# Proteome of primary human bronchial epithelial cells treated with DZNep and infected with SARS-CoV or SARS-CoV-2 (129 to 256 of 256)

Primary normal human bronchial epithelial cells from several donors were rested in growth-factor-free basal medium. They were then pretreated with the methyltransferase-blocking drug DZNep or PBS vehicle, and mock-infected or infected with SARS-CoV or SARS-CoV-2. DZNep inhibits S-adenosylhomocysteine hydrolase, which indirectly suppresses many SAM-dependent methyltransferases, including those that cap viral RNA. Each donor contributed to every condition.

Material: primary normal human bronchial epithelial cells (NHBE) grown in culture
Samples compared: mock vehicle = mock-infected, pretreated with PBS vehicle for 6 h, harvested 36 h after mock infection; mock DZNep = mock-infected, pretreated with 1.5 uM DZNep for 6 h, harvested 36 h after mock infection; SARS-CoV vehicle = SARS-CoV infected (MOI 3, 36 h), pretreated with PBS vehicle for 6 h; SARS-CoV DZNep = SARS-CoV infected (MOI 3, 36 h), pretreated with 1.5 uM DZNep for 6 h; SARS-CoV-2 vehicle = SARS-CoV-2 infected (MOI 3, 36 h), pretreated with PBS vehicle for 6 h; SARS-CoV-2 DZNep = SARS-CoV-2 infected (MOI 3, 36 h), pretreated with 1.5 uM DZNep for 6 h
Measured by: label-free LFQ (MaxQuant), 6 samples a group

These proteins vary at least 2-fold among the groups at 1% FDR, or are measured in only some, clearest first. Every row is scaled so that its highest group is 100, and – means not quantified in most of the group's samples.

| gene | protein name | mock vehicle | mock DZNep | SARS-CoV vehicle | SARS-CoV DZNep | SARS-CoV-2 vehicle | SARS-CoV-2 DZNep |
| --- | --- | --- | --- | --- | --- | --- | --- |
| FTSJ3 | pre-rRNA 2'-O-ribose RNA methyltransferase FTSJ3 | 65 | 80 | 39 | 71 | 57 | 100 |
| NCCRP1 | F-box only protein 50 | 38 | 62 | 72 | 100 | 69 | 93 |
| MYADM | Myeloid-associated differentiation marker | 49 | 52 | 51 | 61 | 100 | 95 |
| WDFY1 | WD repeat and FYVE domain-containing protein 1 | 100 | 89 | 94 | 89 | 66 | 46 |
| CGN | Cingulin | 47 | 67 | 92 | 88 | 100 | 86 |
| SCEL | Sciellin | 40 | 67 | 82 | 84 | 93 | 100 |
| SLAIN2 | SLAIN motif-containing protein 2 | 100 | 70 | 48 | 41 | 46 | 59 |
| USP6NL | USP6 N-terminal-like protein | 45 | 73 | 81 | 96 | 87 | 100 |
| RHOF | Rho-related GTP-binding protein RhoF | 31 | 49 | 59 | 66 | 100 | 76 |
| SYNE1 | Nesprin-1 | 56 | 53 | 63 | 31 | 50 | 100 |
| NECTIN1 | Nectin-1 | 69 | 100 | 74 | 71 | 46 | 41 |
| ASCC1 | Activating signal cointegrator 1 complex subunit 1 | 100 | 78 | 81 | 67 | 67 | 50 |
| SPPL2A | Signal peptide peptidase-like 2A | 100 | 69 | 65 | 68 | 59 | 42 |
| SPINT2 | Kunitz-type protease inhibitor 2 | 100 | 94 | 64 | 46 | 94 | 60 |
| TTC9 | Tetratricopeptide repeat protein 9A | 51 | 49 | 71 | 71 | 96 | 100 |
| CES2 | Cocaine esterase | 100 | 83 | 72 | 71 | 48 | 61 |
| VSIG10L | V-set and immunoglobulin domain-containing protein 10-like | 43 | 100 | 39 | 84 | 29 | 72 |
| KIF13B | Kinesin-like protein KIF13B | 49 | 63 | 76 | 99 | 83 | 100 |
| FAM25G/FAM25C/FAM25A | Protein FAM25G | 100 | 72 | 47 | 66 | 26 | 38 |
| MRPS26 | Small ribosomal subunit protein mS26 | 50 | 57 | 47 | 51 | 64 | 100 |
| IGSF3 | Immunoglobulin superfamily member 3 | 84 | 100 | 57 | 72 | 51 | 49 |
| GRN | Progranulin | 100 | 71 | 58 | 65 | 59 | 45 |
| COX17 | Cytochrome c oxidase copper chaperone | 47 | 40 | 60 | 86 | 86 | 100 |
| FLNC | Filamin-C | 45 | 39 | 77 | 51 | 100 | 82 |
| GDA | Guanine deaminase | 40 | 71 | 36 | 90 | 45 | 100 |
| MACC1 | Metastasis-associated in colon cancer protein 1 | 38 | 45 | 72 | 58 | 100 | 50 |
| GRSF1 | G-rich sequence factor 1 | 65 | 60 | 89 | 40 | 100 | 85 |
| CARM1 | Histone-arginine methyltransferase CARM1 | 100 | 82 | 82 | 84 | 71 | 48 |
| EPS8L1 | Epidermal growth factor receptor kinase substrate 8-like protein 1 | 43 | 84 | 78 | 93 | 77 | 100 |
| MRPL27 | Large ribosomal subunit protein bL27m | 87 | 78 | 100 | 75 | 51 | 50 |
| IVL | Involucrin | 47 | 90 | 70 | 99 | 55 | 100 |
| S100A12 | Protein S100-A12 | 38 | 52 | 52 | 100 | 40 | 65 |
| FAM210A | Protein FAM210A | 100 | 88 | 77 | 88 | 56 | 48 |
| ALCAM | CD166 antigen | 50 | 93 | 70 | 100 | 69 | 87 |
| SDR16C5 | Epidermal retinol dehydrogenase 2 | 42 | 39 | 65 | 100 | 80 | 79 |
| TP63 | Tumor protein 63 | 100 | 84 | 60 | 52 | 40 | 51 |
| POF1B | Protein POF1B | 63 | 100 | 71 | 95 | 49 | 72 |
| SLPI | Antileukoproteinase | 46 | 84 | 71 | 100 | 44 | 61 |
| PHLDA3 | Pleckstrin homology-like domain family A member 3 | 40 | 59 | 52 | 100 | 58 | 80 |
| TLE3 | Transducin-like enhancer protein 3 | 50 | 74 | 48 | 100 | 58 | 100 |
| SNX8 | Sorting nexin-8 | 26 | 100 | 38 | 34 | 22 | 28 |
| ATL2 | Atlastin-2 | 86 | 51 | 100 | 69 | 99 | 49 |
| COL12A1 | Collagen alpha-1(XII) chain | 55 | 91 | 46 | 100 | 56 | 82 |
| LMO7 | LIM domain only protein 7 | 48 | 73 | 83 | 89 | 94 | 100 |
| GABARAPL2 | Gamma-aminobutyric acid receptor-associated protein-like 2 | 44 | 56 | 82 | 72 | 100 | 77 |
| TRMT61A | tRNA (adenine(58)-N(1))-methyltransferase catalytic subunit TRMT61A | 55 | 71 | 49 | 84 | 66 | 100 |
| MRPL55 | Large ribosomal subunit protein mL55 | 48 | 49 | 62 | 96 | 90 | 100 |
| ARL1 | ADP-ribosylation factor-like protein 1 | 37 | 68 | 100 | 83 | 87 | 82 |
| CCDC40 | Coiled-coil domain-containing protein 40 | 74 | 100 | 36 | 80 | 60 | 84 |
| CAV2 | Caveolin-2 | 100 | 85 | 69 | 68 | 56 | 45 |
| RRAD | GTP-binding protein RAD | 77 | 91 | 29 | 100 | 41 | 74 |
| CDK4 | Cyclin-dependent kinase 4 | 100 | 81 | 64 | 64 | 60 | 41 |
| DGKH | Diacylglycerol kinase eta | 85 | 46 | 67 | 48 | 100 | 80 |
| NOP9 | Nucleolar protein 9 | 40 | 100 | 50 | 76 | 46 | 79 |
| FAU | Ubiquitin-like FUBI-ribosomal protein eS30 fusion protein | 94 | 100 | 81 | 44 | 81 | 88 |
| SULT2B1 | Sulfotransferase 2B1 | 49 | 72 | 79 | 93 | 66 | 100 |
| RHCG | Ammonium transporter Rh type C | 48 | 76 | 49 | 100 | 53 | 83 |
| RRS1 | Ribosome biogenesis regulatory protein homolog | 64 | 87 | 48 | 58 | 63 | 100 |
| NKRF | NF-kappa-B-repressing factor | 53 | 61 | 48 | 58 | 54 | 100 |
| DUT | Deoxyuridine 5'-triphosphate nucleotidohydrolase, mitochondrial | 100 | 58 | 69 | 81 | 30 | 100 |
| RAB11FIP1 | Rab11 family-interacting protein 1 | 49 | 76 | 83 | 95 | 92 | 100 |
| SULT1A1/SULT1A2 | Sulfotransferase 1A1 | 100 | 75 | 71 | 70 | 59 | 48 |
| AKR1C2 | Aldo-keto reductase family 1 member C2 | 77 | 87 | 80 | 100 | 47 | 60 |
| RNASE7 | Ribonuclease 7 | 52 | 42 | 100 | 79 | 100 | 72 |
| CYP51A1 | Lanosterol 14-alpha demethylase | 91 | 47 | 95 | 50 | 100 | 52 |
| ECM1 | Extracellular matrix protein 1 | 39 | 54 | 68 | 89 | 69 | 100 |
| SCD5 | Stearoyl-CoA desaturase 5 | 49 | 72 | 82 | 86 | 100 | 85 |
| RBM25 | RNA-binding protein 25 | 49 | 75 | 100 | 91 | 90 | 96 |
| SPARC | SPARC | 100 | 54 | 79 | 43 | 85 | 71 |
| RAB8B | Ras-related protein Rab-8B | 48 | 60 | 75 | 69 | 80 | 100 |
| UTP20 | Small subunit processome component 20 homolog | 100 | 77 | 61 | 41 | 57 | 60 |
| PTMS | Parathymosin | 100 | 62 | 81 | 60 | 54 | 46 |
| PRSS8 | Prostasin | 48 | 43 | 71 | 88 | 100 | 82 |
| SLC11A2 | Natural resistance-associated macrophage protein 2 | 44 | 58 | 69 | 100 | 71 | 73 |
| PAN3 | PAN2-PAN3 deadenylation complex subunit PAN3 | 59 | 47 | 57 | 56 | 84 | 100 |
| VPS36 | Vacuolar protein-sorting-associated protein 36 | 60 | 60 | 100 | 44 | 47 | 42 |
| CCDC85C | Coiled-coil domain-containing protein 85C | 47 | 69 | 71 | 100 | 77 | 64 |
| BORCS8 | BLOC-1-related complex subunit 8 | 60 | 65 | 38 | 68 | 93 | 100 |
| ACAP2 | Arf-GAP with coiled-coil, ANK repeat and PH domain-containing protein 2 | 62 | 100 | 94 | 79 | 47 | 75 |
| CTSV | Cathepsin L2 | 85 | 100 | 83 | 78 | 28 | 44 |
| SMAP1 | Stromal membrane-associated protein 1 | 47 | 52 | 57 | 100 | 74 | 65 |
| TPD52L1 | Tumor protein D53 | 48 | 100 | 82 | 73 | 86 | 49 |
| SLC25A12 | Electrogenic aspartate/glutamate antiporter SLC25A12, mitochondrial | 78 | 100 | 52 | 67 | 68 | 48 |
| ERI3 | ERI1 exoribonuclease 3 | 87 | 100 | 88 | 49 | 43 | 41 |
| GALK1 | Galactokinase | 58 | 41 | 52 | 51 | 78 | 100 |
| TFPI2 | Tissue factor pathway inhibitor 2 | 60 | 38 | 64 | 63 | 100 | 39 |
| MRPL42 | Large ribosomal subunit protein mL42 | 57 | 60 | 45 | 59 | 83 | 100 |
| RBPMS | RNA-binding protein with multiple splicing | 85 | 74 | 100 | 88 | 91 | 47 |
| WFS1 | Wolframin | 100 | 70 | 56 | 61 | 62 | 42 |
| NLRP10 | NACHT, LRR and PYD domains-containing protein 10 | 35 | 67 | 65 | 100 | 56 | 99 |
| TRAPPC12 | Trafficking protein particle complex subunit 12 | 71 | 62 | 100 | 74 | 72 | 48 |
| NUDT12 | NAD-capped RNA hydrolase NUDT12 | 61 | 52 | 46 | 77 | 100 | 85 |
| UBE2L6 | Ubiquitin/ISG15-conjugating enzyme E2 L6 | 100 | 68 | 54 | 56 | 80 | 47 |
| BNIP3L | BCL2/adenovirus E1B 19 kDa protein-interacting protein 3-like | 49 | 72 | 55 | 100 | 60 | 86 |
| RAP1GAP | Rap1 GTPase-activating protein 1 | 54 | 96 | 68 | 84 | 39 | 100 |
| NDUFAB1 | Acyl carrier protein, mitochondrial | 45 | 55 | 58 | 79 | 75 | 100 |
| GOLPH3 | Golgi phosphoprotein 3 | 42 | 59 | 82 | 97 | 90 | 100 |
| CD46 | Membrane cofactor protein | 69 | 79 | 62 | 59 | 100 | 39 |
| CRLF3 | Cytokine receptor-like factor 3 | 56 | 78 | 100 | 46 | 82 | 71 |
| PTPN9 | Tyrosine-protein phosphatase non-receptor type 9 | 100 | 47 | 63 | 59 | 66 | 80 |
| SF3B6 | Splicing factor 3B subunit 6 | 44 | 77 | 75 | 99 | 100 | 73 |
| LRRC20 | Leucine-rich repeat-containing protein 20 | 51 | 77 | 55 | 100 | 46 | 68 |
| TMEM132A | Transmembrane protein 132A | 50 | 73 | 100 | 85 | 90 | 81 |
| ATG101 | Autophagy-related protein 101 | 100 | 46 | 38 | 41 | 54 | 60 |
| PALMD | Palmdelphin | 91 | 100 | 58 | 68 | 49 | 72 |
| KDF1 | Keratinocyte differentiation factor 1 | 44 | 67 | 47 | 67 | 100 | 61 |
| KLK5 | Kallikrein-5 | 41 | 75 | 96 | 100 | 85 | 82 |
| PMVK | Phosphomevalonate kinase | 100 | 79 | 64 | 60 | 49 | 53 |
| HSPB8 | Heat shock protein beta-8 | 50 | 83 | 72 | 100 | 54 | 63 |
| SOX8/SOX9 | Transcription factor SOX-8 | 61 | 38 | 76 | 85 | 100 | 77 |
| LIMK2 | LIM domain kinase 2 | 50 | 93 | 100 | 59 | 72 | 68 |
| ANKRD22 | Ankyrin repeat domain-containing protein 22 | 50 | 72 | 67 | 68 | 82 | 100 |
| FOSL1 | Fos-related antigen 1 | 63 | 47 | 63 | 51 | 100 | 65 |
| HOPX | Homeodomain-only protein | 38 | 66 | 54 | 100 | 37 | 78 |
| ABR | Active breakpoint cluster region-related protein | 90 | 82 | 86 | 47 | 76 | 100 |
| SORBS2 | Sorbin and SH3 domain-containing protein 2 | 43 | 91 | 89 | 100 | 96 | 82 |
| SLC38A2 | Sodium-coupled neutral amino acid symporter 2 | 100 | 94 | 74 | 49 | 69 | 71 |
| PUS7 | Pseudouridylate synthase 7 homolog | 79 | 100 | 48 | 58 | 60 | 68 |
| PLEKHA7 | Pleckstrin homology domain-containing family A member 7 | 43 | 91 | 92 | 100 | 78 | 82 |
| CYSRT1 | Cysteine-rich tail protein 1 | 41 | 65 | 68 | 100 | 59 | 89 |
| COA3 | Cytochrome c oxidase assembly factor 3 homolog, mitochondrial | 61 | 48 | 49 | 53 | 100 | 83 |
| FAHD1 | Oxaloacetate tautomerase FAHD1, mitochondrial | 48 | 72 | 73 | 100 | 65 | 60 |
| PSAP | Prosaposin | 96 | 100 | 68 | 84 | 78 | 50 |
| MYEF2 | Myelin expression factor 2 | 67 | 86 | 90 | 44 | 100 | 88 |
| TMBIM6 | Bax inhibitor 1 | 95 | 100 | 67 | 61 | 78 | 48 |
| MSI2 | RNA-binding protein Musashi homolog 2 | 66 | 73 | 90 | 100 | 65 | 49 |
| TMPRSS11E | Transmembrane protease serine 11E | 46 | 68 | 71 | 99 | 69 | 100 |
| TMEM41B | Transmembrane protein 41B | 80 | 50 | 100 | 63 | 100 | 71 |